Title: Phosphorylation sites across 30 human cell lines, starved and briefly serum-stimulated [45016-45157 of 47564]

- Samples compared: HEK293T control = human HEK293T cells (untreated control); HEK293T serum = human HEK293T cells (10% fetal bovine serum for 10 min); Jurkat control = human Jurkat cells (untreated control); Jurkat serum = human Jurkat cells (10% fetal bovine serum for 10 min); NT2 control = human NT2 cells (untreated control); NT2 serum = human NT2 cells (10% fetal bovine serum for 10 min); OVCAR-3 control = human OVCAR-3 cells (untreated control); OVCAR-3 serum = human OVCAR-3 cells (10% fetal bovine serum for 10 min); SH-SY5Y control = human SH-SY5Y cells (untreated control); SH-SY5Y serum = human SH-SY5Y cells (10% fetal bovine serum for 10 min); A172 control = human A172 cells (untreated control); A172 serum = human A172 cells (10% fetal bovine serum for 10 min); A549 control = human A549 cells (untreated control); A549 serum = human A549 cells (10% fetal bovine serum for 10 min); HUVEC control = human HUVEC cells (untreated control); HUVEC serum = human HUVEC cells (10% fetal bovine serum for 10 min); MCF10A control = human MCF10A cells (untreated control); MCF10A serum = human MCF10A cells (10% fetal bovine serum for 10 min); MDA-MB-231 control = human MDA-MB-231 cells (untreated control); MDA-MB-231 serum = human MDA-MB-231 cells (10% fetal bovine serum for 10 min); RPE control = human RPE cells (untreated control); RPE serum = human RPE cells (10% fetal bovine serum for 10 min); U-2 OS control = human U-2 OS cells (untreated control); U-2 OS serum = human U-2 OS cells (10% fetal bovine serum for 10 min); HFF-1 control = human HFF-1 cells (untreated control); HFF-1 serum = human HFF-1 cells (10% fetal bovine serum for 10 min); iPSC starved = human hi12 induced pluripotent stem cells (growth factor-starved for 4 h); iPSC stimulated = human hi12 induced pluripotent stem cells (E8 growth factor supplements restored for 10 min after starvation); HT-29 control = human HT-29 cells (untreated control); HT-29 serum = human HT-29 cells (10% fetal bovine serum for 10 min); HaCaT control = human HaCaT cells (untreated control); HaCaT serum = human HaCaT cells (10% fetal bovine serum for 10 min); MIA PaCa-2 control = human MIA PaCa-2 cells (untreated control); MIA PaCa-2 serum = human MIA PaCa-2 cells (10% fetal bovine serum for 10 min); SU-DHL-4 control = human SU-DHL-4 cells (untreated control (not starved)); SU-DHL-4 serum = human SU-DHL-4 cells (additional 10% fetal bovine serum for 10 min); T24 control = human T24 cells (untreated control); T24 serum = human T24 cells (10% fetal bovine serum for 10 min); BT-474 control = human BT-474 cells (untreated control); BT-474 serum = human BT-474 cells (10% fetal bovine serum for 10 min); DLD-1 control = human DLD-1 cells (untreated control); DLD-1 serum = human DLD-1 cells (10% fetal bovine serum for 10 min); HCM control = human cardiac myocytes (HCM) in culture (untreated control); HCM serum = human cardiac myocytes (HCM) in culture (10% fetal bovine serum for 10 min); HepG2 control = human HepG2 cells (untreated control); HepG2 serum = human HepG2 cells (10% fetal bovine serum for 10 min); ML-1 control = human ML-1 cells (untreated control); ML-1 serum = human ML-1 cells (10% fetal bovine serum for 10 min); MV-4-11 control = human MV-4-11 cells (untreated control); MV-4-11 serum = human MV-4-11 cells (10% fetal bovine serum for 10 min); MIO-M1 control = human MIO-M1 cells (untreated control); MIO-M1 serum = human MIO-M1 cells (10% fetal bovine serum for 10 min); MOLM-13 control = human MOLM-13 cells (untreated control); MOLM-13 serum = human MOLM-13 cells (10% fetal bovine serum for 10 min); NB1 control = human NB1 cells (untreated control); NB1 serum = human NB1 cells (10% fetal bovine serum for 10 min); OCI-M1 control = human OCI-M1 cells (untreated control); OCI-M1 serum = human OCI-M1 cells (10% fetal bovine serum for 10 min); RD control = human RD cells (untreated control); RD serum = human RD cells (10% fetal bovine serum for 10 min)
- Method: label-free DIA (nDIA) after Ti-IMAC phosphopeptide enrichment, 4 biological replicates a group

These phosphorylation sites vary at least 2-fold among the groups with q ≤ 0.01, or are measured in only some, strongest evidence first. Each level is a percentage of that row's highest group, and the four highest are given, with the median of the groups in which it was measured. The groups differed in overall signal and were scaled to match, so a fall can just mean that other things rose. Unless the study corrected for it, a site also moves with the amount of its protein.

Golgin subfamily B member 1 (GOLGB1 S1567) [Q14789]: HCM control (100), HCM serum (8); Dual specificity protein phosphatase 12 (DUSP12 S233) [Q9UNI6]: SU-DHL-4 control (100), SU-DHL-4 serum (70), MOLM-13 serum (67), MOLM-13 control (54), median of 6 (54); NudC domain-containing protein 1 (NUDCD1 S270) [Q96RS6]: SH-SY5Y serum (100), iPSC starved (91), SH-SY5Y control (61), iPSC stimulated (25), median of 6 (25); Kinesin-like protein KIF24 (KIF24 S1275) [Q5T7B8]: BT-474 control (100), MV-4-11 serum (25), BT-474 serum (21), MV-4-11 control (10); Transcription factor 7 (TCF7 S168) [P36402]: Jurkat serum (100), Jurkat control (95), MIA PaCa-2 serum (18), MIA PaCa-2 control (15); Voltage-dependent P/Q-type calcium channel subunit alpha-1A (CACNA1A S886) [O00555]: HCM control (100), HCM serum (67), HFF-1 control (14), HFF-1 serum (11); Protein-tyrosine kinase 2-beta (PTK2B Y402) [Q14289]: SU-DHL-4 serum (100), MCF10A serum (10), SU-DHL-4 control (10), MCF10A control (9); RNA polymerase I-specific transcription initiation factor RRN3 (RRN3 S625) [Q9NYV6]: RPE serum (100), RPE control (10).
Nuclear autoantigenic sperm protein (NASP T303) [P49321]: NB1 control (100), NB1 serum (66), MIA PaCa-2 serum (20), MIA PaCa-2 control (15); Pleckstrin homology domain-containing family A member 2 (PLEKHA2 Y185) [Q9HB19]: MIO-M1 serum (100), MV-4-11 control (87), MIO-M1 control (70), MV-4-11 serum (34), median of 12 (24); Centromere protein F (CENPF S1259) [P49454]: SH-SY5Y serum (100), SH-SY5Y control (76), OCI-M1 control (53), OCI-M1 serum (50), median of 6 (50); Galectin-1 (LGALS1 T71) [P09382]: T24 serum (100), MIA PaCa-2 control (14), T24 control (12), MIA PaCa-2 serum (11); Guanine nucleotide-binding protein-like 3 (GNL3 S338) [Q9BVP2]: SU-DHL-4 control (100), SU-DHL-4 serum (37), A549 control (18), A549 serum (16); Actin filament-associated protein 1-like 2 (AFAP1L2 Y489) [Q8N4X5]: MIO-M1 serum (100), MCF10A control (38), MCF10A serum (9), MIO-M1 control (8); RNA polymerase II elongation factor ELL (ELL S401) [P55199]: MV-4-11 serum (100), MV-4-11 control (63), Jurkat serum (40), Jurkat control (38), median of 6 (38); Astrotactin-2 (ASTN2 S278) [O75129]: ML-1 control (100), ML-1 serum (74), BT-474 control (58), NT2 serum (22), median of 6 (22).
Rho guanine nucleotide exchange factor 28 (ARHGEF28 S558) [Q8N1W1]: HaCaT serum (100), HaCaT control (11); Sialic acid-binding Ig-like lectin 7 (SIGLEC7 S413) [Q9Y286]: MV-4-11 serum (100), MV-4-11 control (94), MOLM-13 control (31), MOLM-13 serum (23); Protein LSM14 homolog B (LSM14B S323) [Q9BX40]: iPSC stimulated (100), NB1 control (84), NB1 serum (72), iPSC starved (62), median of 18 (27); Tetraspanin-3 (TSPAN3 T248) [O60637]: NB1 control (100), NB1 serum (82), RPE serum (45), RPE control (12); Plasma membrane calcium-transporting ATPase 4 (ATP2B4 S5) [P23634]: MCF10A control (100), NB1 control (28), MCF10A serum (27), NB1 serum (13); Atrophin-1 (ATN1 T92) [P54259]: ML-1 control (100), ML-1 serum (60), OVCAR-3 serum (15), OVCAR-3 control (12); Serine/threonine-protein kinase WNK1 (WNK1 S1308) [Q9H4A3]: U-2 OS control (100), U-2 OS serum (26), iPSC starved (25), iPSC stimulated (8); Tyrosine-protein kinase Lck (LCK Y470) [P06239]: Jurkat serum (100), Jurkat control (63), SU-DHL-4 serum (15), SU-DHL-4 control (14).
Rho GTPase-activating protein 32 (ARHGAP32 Y1773) [A7KAX9]: HaCaT control (100), MIO-M1 control (48), RPE control (47), RPE serum (45), median of 8 (24); Docking protein 1 (DOK1 S123) [Q99704]: HFF-1 serum (100), HFF-1 control (12); Zinc finger protein castor homolog 1 (CASZ1 Y464) [Q86V15]: NT2 control (100), NT2 serum (56), iPSC starved (15), iPSC stimulated (10); Potassium voltage-gated channel subfamily B member 2 (KCNB2 T733) [Q92953]: HEK293T control (100), HEK293T serum (11); Double-stranded RNA-binding protein Staufen homolog 2 (STAU2 S194) [Q9NUL3]: MDA-MB-231 serum (100), A172 serum (69), MDA-MB-231 control (60), A172 control (52), median of 6 (52); Msx2-interacting protein (SPEN S1287) [Q96T58]: HEK293T control (100), SU-DHL-4 serum (65), SH-SY5Y control (64), SU-DHL-4 control (47), median of 12 (34); 2'-5'-oligoadenylate synthase-like protein (OASL S396) [Q15646]: ML-1 serum (100), ML-1 control (91), MIA PaCa-2 control (87), MIA PaCa-2 serum (66), median of 6 (66); Rab11 family-interacting protein 1 (RAB11FIP1 S389) [Q6WKZ4]: HaCaT control (100), MOLM-13 serum (72), MOLM-13 control (71), SU-DHL-4 control (38), median of 12 (34).
Spectrin beta chain, non-erythrocytic 1 (SPTBN1 S893) [Q01082]: HepG2 control (100), HCM control (59), HepG2 serum (57), HCM serum (54), median of 12 (34); GTPase-activating protein and VPS9 domain-containing protein 1 (GAPVD1 S791) [Q14C86]: HaCaT control (100), HaCaT serum (81), MIA PaCa-2 control (30), MIA PaCa-2 serum (25); A-kinase anchor protein 6 (AKAP6 S187) [Q13023]: MIO-M1 serum (100), MIO-M1 control (84), OVCAR-3 control (44), OVCAR-3 serum (27); LON peptidase N-terminal domain and RING finger protein 1 (LONRF1 S392) [Q17RB8]: MOLM-13 control (100), iPSC starved (62), MOLM-13 serum (59), NT2 control (54), median of 12 (32); E3 ubiquitin-protein ligase XIAP (XIAP T11) [P98170]: HCM serum (100), HCM control (15); TBC1 domain family member 24 (TBC1D24 T453) [Q9ULP9]: HepG2 serum (100), HepG2 control (80), MV-4-11 serum (29), MV-4-11 control (26); Protein TANC2 (TANC2 Y1564) [Q9HCD6]: OVCAR-3 serum (100), OVCAR-3 control (67), Jurkat control (31), SH-SY5Y control (23), median of 6 (23); Triokinase/FMN cyclase (TKFC S343) [Q3LXA3]: HepG2 serum (100), HepG2 control (96), BT-474 serum (23), BT-474 control (21).
Homeobox protein Nkx-2.1 (NKX2-1 S23) [P43699]: ML-1 serum (100), Jurkat serum (73), Jurkat control (67), ML-1 control (17); E3 ubiquitin-protein ligase DTX1 (DTX1 S189) [Q86Y01]: Jurkat control (100), Jurkat serum (9); KN motif and ankyrin repeat domain-containing protein 4 (KANK4 S109) [Q5T7N3]: HepG2 control (100), HepG2 serum (96), OVCAR-3 control (55), OVCAR-3 serum (43), median of 6 (43); Tight junction protein 1 (TJP1 S1471) [Q07157]: U-2 OS control (100), U-2 OS serum (10); Zinc finger C3H1 domain-containing protein (ZFC3H1 S729) [O60293]: RD serum (100), RD control (69), HEK293T serum (54), HEK293T control (28), median of 6 (28); Desmoglein-2 (DSG2 S700) [Q14126]: HaCaT control (100), HaCaT serum (16); Armadillo repeat-containing protein 1 (ARMC1 T144) [Q9NVT9]: MIO-M1 serum (100), HUVEC serum (65), MIO-M1 control (43), HUVEC control (39), median of 6 (39); Xylosyltransferase 2 (XYLT2 S379) [Q9H1B5]: U-2 OS serum (100), MDA-MB-231 serum (53), HFF-1 serum (46), U-2 OS control (16), median of 6 (16).
BET1 homolog (BET1 S69) [O15155]: RD serum (100), T24 serum (93), RD control (55), HEK293T serum (43), median of 16 (30); Kinesin-like protein KIFC3 (KIFC3 S41) [Q9BVG8]: T24 control (100), MDA-MB-231 control (49), MIO-M1 control (41), MIO-M1 serum (40), median of 22 (16); Folliculin-interacting protein 1 (FNIP1 S254) [Q8TF40]: T24 serum (100), T24 control (12); Intermembrane lipid transfer protein VPS13D (VPS13D S2915) [Q5THJ4]: OVCAR-3 serum (100), OVCAR-3 control (23), HEK293T serum (16), HEK293T control (13); Mesenteric estrogen-dependent adipogenesis protein (MEDAG S16) [Q5VYS4]: HCM serum (100), HCM control (29); PDZ and LIM domain protein 1 (PDLIM1 S186) [O00151]: MCF10A serum (100), iPSC starved (36), OCI-M1 serum (14), OCI-M1 control (12), median of 6 (12); Serine/threonine-protein kinase BRSK2 (BRSK2 S466) [Q8IWQ3]: iPSC starved (100), iPSC stimulated (65), HEK293T control (62), SH-SY5Y serum (48), median of 10 (35); Eukaryotic translation initiation factor 4E transporter (EIF4ENIF1 S797) [Q9NRA8]: A549 control (100), OVCAR-3 control (89), NT2 serum (37), NT2 control (18), median of 6 (18).
T-complex protein 1 subunit eta (CCT7 T458) [Q99832]: RD control (100), HEK293T serum (92), RD serum (76), SH-SY5Y serum (69), median of 8 (55); Tetratricopeptide repeat protein 28 (TTC28 S54) [Q96AY4]: HEK293T control (100), RD serum (44), SH-SY5Y control (30), SH-SY5Y serum (24), median of 8 (22); SH2B adapter protein 1 (SH2B1 Y439) [Q9NRF2]: HUVEC serum (100), RD control (82), RD serum (76), HUVEC control (9); Ladinin-1 (LAD1 S327) [O00515]: HaCaT serum (100), MCF10A control (24), HaCaT control (19), MCF10A serum (11); BRCA2-interacting transcriptional repressor EMSY (EMSY S857) [Q7Z589]: OVCAR-3 control (100), OVCAR-3 serum (78), RD serum (27), RD control (18); THO complex subunit 4 (ALYREF S183) [Q86V81]: SH-SY5Y control (100), BT-474 control (97), BT-474 serum (81), SH-SY5Y serum (79), median of 6 (79); Centrosomal P4.1-associated protein (CPAP S316) [Q9HC77]: OCI-M1 serum (100), OCI-M1 control (73), Jurkat serum (73), MOLM-13 serum (67), median of 8 (61); Protein flightless-1 homolog (FLII T4) [Q13045]: HaCaT serum (100), HaCaT control (16).
Centrosomal protein of 85 kDa (CEP85 S77) [Q6P2H3]: Jurkat serum (100), MV-4-11 serum (53), OCI-M1 control (47), OCI-M1 serum (43), median of 6 (43); Hematopoietic progenitor cell antigen CD34 (CD34 S346) [P28906]: HUVEC serum (100), HUVEC control (58), U-2 OS serum (31), U-2 OS control (22); CLIP-associating protein 2 (CLASP2 S523) [O75122]: SH-SY5Y serum (100), SH-SY5Y control (99), HEK293T control (18), HEK293T serum (18); Keratin, type II cytoskeletal 6A (KRT6A S80) [P02538]: MCF10A control (100), MCF10A serum (73), HaCaT control (42), HaCaT serum (32); Mitotic deacetylase-associated SANT domain protein (MIDEAS T893) [Q6PJG2]: MV-4-11 control (100), RD serum (81), BT-474 serum (70), A172 control (61), median of 8 (48); Axin-2 (AXIN2 T449) [Q9Y2T1]: DLD-1 control (100), HepG2 control (56), DLD-1 serum (27), HepG2 serum (12); Telomere-associated protein RIF1 (RIF1 S1876) [Q5UIP0]: SU-DHL-4 control (100), HEK293T control (37), SU-DHL-4 serum (37), HEK293T serum (12); Gamma-tubulin complex component 5 (TUBGCP5 S182) [Q96RT8]: Jurkat control (100), Jurkat serum (13).
Probable E3 ubiquitin-protein ligase MID2 (MID2 Y727) [Q9UJV3]: HUVEC control (100), HUVEC serum (10); Acetyl-CoA carboxylase 1 (ACACA S756) [Q13085]: HepG2 control (100), MOLM-13 serum (71), MOLM-13 control (67), BT-474 serum (64), median of 10 (47); Transcription factor E2F8 (E2F8 T812) [A0AVK6]: DLD-1 serum (100), DLD-1 control (18); E3 ubiquitin-protein ligase TRIM21 (TRIM21 S362) [P19474]: OCI-M1 control (100), OCI-M1 serum (38), MOLM-13 control (31), MOLM-13 serum (12); ATP-dependent RNA helicase DDX18 (DDX18 S554) [Q9NVP1]: MOLM-13 serum (100), OCI-M1 serum (95), OCI-M1 control (78), RD serum (69), median of 10 (38); NGFI-A-binding protein 2 (NAB2 Y356) [Q15742]: RPE serum (100), RPE control (16); FERM, ARHGEF and pleckstrin domain-containing protein 1 (FARP1 S332) [Q9Y4F1]: T24 serum (100), T24 control (67), OVCAR-3 control (33), OVCAR-3 serum (12); DENN domain-containing protein 2B (DENND2B S50) [P78524]: RD control (100), RD serum (10).
Myosin light chain kinase, smooth muscle (MYLK S1209) [Q15746]: HFF-1 serum (100), HFF-1 control (10); Son of sevenless homolog 1 (SOS1 T1269) [Q07889]: HEK293T serum (100), HEK293T control (88), A549 serum (67), U-2 OS control (23), median of 6 (23); SH3 domain-binding protein 4 (SH3BP4 T267) [Q9P0V3]: iPSC stimulated (100), MCF10A control (55), A549 serum (23), A549 control (17), median of 6 (17); Spectrin alpha chain, non-erythrocytic 1 (SPTAN1 S982) [Q13813]: HCM serum (100), HCM control (94), NB1 control (50), A549 control (48), median of 10 (43); Histone-lysine N-methyltransferase SETD2 (SETD2 S1952) [Q9BYW2]: iPSC stimulated (100), U-2 OS control (78), U-2 OS serum (26), iPSC starved (11); Protein ELYS (AHCTF1 S1168) [Q8WYP5]: MCF10A control (100), MCF10A serum (75), HepG2 serum (42), HepG2 control (12); Serrate RNA effector molecule homolog (SRRT T671) [Q9BXP5]: MOLM-13 control (100), MOLM-13 serum (88), MV-4-11 control (29), OCI-M1 serum (15), median of 6 (15); SAFB-like transcription modulator (SLTM S1021) [Q9NWH9]: NT2 control (100), NT2 serum (53), HEK293T serum (35), HEK293T control (10).
Nuclear pore complex protein Nup98-Nup96 (NUP98 S932) [P52948]: iPSC starved (100), iPSC stimulated (88), T24 serum (32), T24 control (14); Zinc finger homeobox protein 2 (ZFHX2 S1840) [Q9C0A1]: iPSC starved (100), iPSC stimulated (10); Ubiquitin carboxyl-terminal hydrolase 16 (USP16 T194) [Q9Y5T5]: OVCAR-3 serum (100), OVCAR-3 control (9); Pleckstrin homology-like domain family B member 1 (PHLDB1 T580) [Q86UU1]: U-2 OS serum (100), U-2 OS control (10); E3 ubiquitin-protein ligase UBR5 (UBR5 S174) [O95071]: RD control (100), RD serum (80), MV-4-11 serum (30), MV-4-11 control (13); Cytoplasmic tRNA 2-thiolation protein 2 (CTU2 T428) [Q2VPK5]: DLD-1 control (100), DLD-1 serum (15); Protocadherin Fat 1 (FAT1 Y39) [Q14517]: HFF-1 control (100), HFF-1 serum (65), RPE serum (23), RPE control (12); PAK4-inhibitor INKA1 (INKA1 S10) [Q96EL1]: MCF10A serum (100), MIO-M1 serum (56), MCF10A control (40), MIO-M1 control (10).
Protein GREB1 (GREB1 S1124) [Q4ZG55]: BT-474 serum (100), BT-474 control (9); PDZ and LIM domain protein 4 (PDLIM4 S169) [P50479]: RPE serum (100), RPE control (10); Zinc finger protein ZFPM1 (ZFPM1 T964 and/or Y975) [Q8IX07]: MV-4-11 serum (100), MV-4-11 control (98), HepG2 serum (84), OCI-M1 serum (80), median of 10 (70); Retinoic acid-induced protein 1 (RAI1 T696) [Q7Z5J4]: BT-474 serum (100), DLD-1 control (93), NB1 control (93), DLD-1 serum (77), median of 14 (33); Sodium channel protein type 5 subunit alpha (SCN5A S464) [Q14524]: U-2 OS serum (100), RPE serum (81), U-2 OS control (69), RPE control (60), median of 6 (60); SH3 and PX domain-containing protein 2B (SH3PXD2B S809) [A1X283]: A172 serum (100), HUVEC serum (95), ML-1 serum (61), A172 control (61), median of 14 (31); Cyclic AMP-dependent transcription factor ATF-2 (ATF2 S127) [P15336]: T24 serum (100), MIA PaCa-2 serum (59), MIA PaCa-2 control (28), T24 control (9); PEST proteolytic signal-containing nuclear protein (PCNP T63) [Q8WW12]: NT2 serum (100), NT2 control (94), SH-SY5Y control (93), SH-SY5Y serum (83), median of 14 (49).
Eukaryotic translation initiation factor 2-alpha kinase 3 (EIF2AK3 T705) [Q9NZJ5]: OVCAR-3 control (100), OVCAR-3 serum (81), U-2 OS control (59), U-2 OS serum (13); Aldehyde dehydrogenase, mitochondrial (ALDH2 T356) [P05091]: HepG2 control (100), HepG2 serum (20); 1-phosphatidylinositol 4,5-bisphosphate phosphodiesterase beta-3 (PLCB3 S490) [Q01970]: OVCAR-3 control (100), OVCAR-3 serum (12); Protein unc-45 homolog A (UNC45A S370) [Q9H3U1]: MOLM-13 serum (100), MOLM-13 control (48), OCI-M1 control (37), OCI-M1 serum (17); Nibrin (NBN S604) [O60934]: MOLM-13 serum (100), OCI-M1 serum (33), OCI-M1 control (16), MOLM-13 control (14); Zinc finger protein 585B (ZNF585B S7) [Q52M93]: OCI-M1 control (100), iPSC starved (92), OCI-M1 serum (77), iPSC stimulated (11); Glia maturation factor gamma (GMFG S53) [O60234]: MOLM-13 serum (100), MOLM-13 control (64), MV-4-11 serum (17), MV-4-11 control (10); Ankyrin repeat domain-containing protein 11 (ANKRD11 Y1851) [Q6UB99]: RD control (100), HepG2 serum (69), HepG2 control (16), RD serum (9).
E3 ubiquitin-protein ligase RNF130 (RNF130 T372) [Q86XS8]: BT-474 serum (100), NB1 control (74), NB1 serum (71), HCM control (71), median of 8 (57); Squalene synthase (FDFT1 S39) [P37268]: Jurkat serum (100), Jurkat control (99), MOLM-13 serum (48), MOLM-13 control (26); Retrotransposon Gag-like protein 6 (RTL6 S17) [Q6ICC9]: RPE serum (100), U-2 OS control (95), U-2 OS serum (57), ML-1 serum (28), median of 6 (28); C2 domain-containing protein 3 (C2CD3 S2020) [Q4AC94]: HaCaT control (100), T24 serum (67), HaCaT serum (48), Jurkat control (42), median of 10 (33); Interferon regulatory factor 8 (IRF8 S230) [Q02556]: SU-DHL-4 control (100), SU-DHL-4 serum (62), MV-4-11 control (30), MV-4-11 serum (30), median of 6 (30); Axin-2 (AXIN2 S493) [Q9Y2T1]: DLD-1 control (100), DLD-1 serum (41), HepG2 control (15), HepG2 serum (12); NIPA-like protein 3 (NIPAL3 Y362) [Q6P499]: U-2 OS serum (100), U-2 OS control (11); Oxysterol-binding protein-related protein 2 (OSBPL2 S121) [Q9H1P3]: Jurkat control (100), Jurkat serum (18).
E3 ubiquitin-protein ligase UBR4 (UBR4 T4810) [Q5T4S7]: HCM control (100), HCM serum (19); Rabphilin-3A (RPH3A S272) [Q9Y2J0]: SH-SY5Y control (100), SH-SY5Y serum (81), NB1 serum (60), NB1 control (21); Receptor tyrosine-protein kinase erbB-3 (ERBB3 Y1054) [P21860]: BT-474 control (100), DLD-1 serum (51), BT-474 serum (44), DLD-1 control (9); Tyrosine-protein phosphatase non-receptor type 14 (PTPN14 S531) [Q15678]: HEK293T serum (100), HEK293T control (16); Pleckstrin homology domain-containing family G member 1 (PLEKHG1 Y1109) [Q9ULL1]: HaCaT serum (100), HaCaT control (29), HT-29 serum (25), HT-29 control (9); 14-3-3 protein zeta/delta (YWHAZ S156) [P63104]: Jurkat control (100), Jurkat serum (59), MOLM-13 control (47), MOLM-13 serum (37), median of 8 (34); MAP kinase-activated protein kinase 2 (MAPKAPK2 T226) [P49137]: HCM serum (100), HCM control (10); Glutamate receptor-interacting protein 1 (GRIP1 S845) [Q9Y3R0]: HaCaT control (100), OVCAR-3 control (84), OVCAR-3 serum (79), HaCaT serum (58), median of 16 (35).
Ephrin-B3 (EFNB3 Y323) [Q15768]: A172 serum (100), A172 control (44), iPSC stimulated (28), iPSC starved (19), median of 6 (19); A-kinase anchor protein 10, mitochondrial (AKAP10 S278) [O43572]: OVCAR-3 serum (100), OVCAR-3 control (86), BT-474 control (42), BT-474 serum (11); OCIA domain-containing protein 1 (OCIAD1 Y210) [Q9NX40]: RPE serum (100), HCM serum (75), NB1 control (34), DLD-1 serum (27), median of 8 (27); PHD finger protein 20 (PHF20 S265) [Q9BVI0]: iPSC stimulated (100), iPSC starved (91), RD serum (31), RD control (18); Protein PRRC2B (PRRC2B T2156) [Q5JSZ5]: RD serum (100), RD control (12); NHS-like protein 2 (NHSL2 S320) [Q5HYW2]: ML-1 control (100), ML-1 serum (90), NB1 control (72), NB1 serum (11); Transient receptor potential cation channel subfamily M member 7 (TRPM7 S1230) [Q96QT4]: HCM control (100), SU-DHL-4 serum (89), A549 serum (65), HCM serum (57), median of 10 (47); Protein ITPRID2 (ITPRID2 Y486) [P28290]: A549 serum (100), A549 control (12).
NHS-like protein 2 (NHSL2 S1194) [Q5HYW2]: ML-1 serum (100), ML-1 control (15); Serine/threonine-protein kinase PAK 4 (PAK4 T277) [O96013]: HEK293T control (100), HEK293T serum (22); Rootletin (CROCC S516) [Q5TZA2]: ML-1 control (100), ML-1 serum (98), HFF-1 control (92), Jurkat control (72), median of 14 (51); Tau-tubulin kinase 2 (TTBK2 S592) [Q6IQ55]: A172 serum (100), A172 control (14); Mitotic interactor and substrate of PLK1 (MISP S348) [Q8IVT2]: A549 serum (100), A549 control (79), MDA-MB-231 serum (28), MDA-MB-231 control (25); Leucine-rich repeat and calponin homology domain-containing protein 4 (LRCH4 T157) [O75427]: SU-DHL-4 control (100), SU-DHL-4 serum (14).